**Plasma acylcarnitines and lipophilic metabolites during 72-hour glucagon or saline infusion in adults with overweight or obesity**

Adults with overweight or obesity were infused intravenously for 72 hours with saline or glucagon at 12.5 or 25 ng/kg/min, with the dose ramped over the first 4 hours. Plasma was drawn before the infusion and at 4 and 71 hours. Glucagon opposes insulin, promoting hepatic glucose release and fat oxidation. The 4-hour sample was not taken in the fasted state, unlike the others.

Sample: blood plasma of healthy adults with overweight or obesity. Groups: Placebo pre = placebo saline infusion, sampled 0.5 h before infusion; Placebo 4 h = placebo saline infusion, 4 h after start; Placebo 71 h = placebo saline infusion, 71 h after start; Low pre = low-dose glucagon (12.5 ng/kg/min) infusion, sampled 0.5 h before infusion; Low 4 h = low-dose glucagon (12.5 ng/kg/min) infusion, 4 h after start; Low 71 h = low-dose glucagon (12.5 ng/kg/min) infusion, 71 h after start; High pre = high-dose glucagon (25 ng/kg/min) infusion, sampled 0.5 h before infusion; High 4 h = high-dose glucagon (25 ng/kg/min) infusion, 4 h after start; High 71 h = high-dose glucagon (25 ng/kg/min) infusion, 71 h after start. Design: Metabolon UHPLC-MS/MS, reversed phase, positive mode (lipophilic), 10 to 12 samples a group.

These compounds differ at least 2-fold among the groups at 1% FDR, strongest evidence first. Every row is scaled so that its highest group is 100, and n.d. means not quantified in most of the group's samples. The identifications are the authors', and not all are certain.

molecule,Placebo pre,Placebo 4 h,Placebo 71 h,Low pre,Low 4 h,Low 71 h,High pre,High 4 h,High 71 h
CAR 18:1;OH,67,100,61,51,25,52,52,19,59
CAR 16:1 (tentative),83,100,69,74,49,70,82,38,74
CAR 8:0,100,83,85,93,39,78,91,36,56
CAR 10:0;OH,95,97,88,80,38,66,100,36,82
CAR 10:1,100,87,92,83,48,69,85,38,61
CAR 14:1 (tentative),89,100,75,77,42,80,84,35,80
Dihomo-linolenoylcholine,47,88,55,45,100,21,55,93,28
CAR 22:6 (tentative),89,100,99,56,34,57,86,67,66
Biliverdin,85,100,61,98,89,95,70,42,46

Medium-chain acylcarnitines such as CAR 8:0 and CAR 10:1 are lower at 4 hours in both glucagon arms than in the placebo 4-hour group, and partly recover by 71 hours. Nine of the 62 measured lipophilic metabolites pass the test for variation across the groups.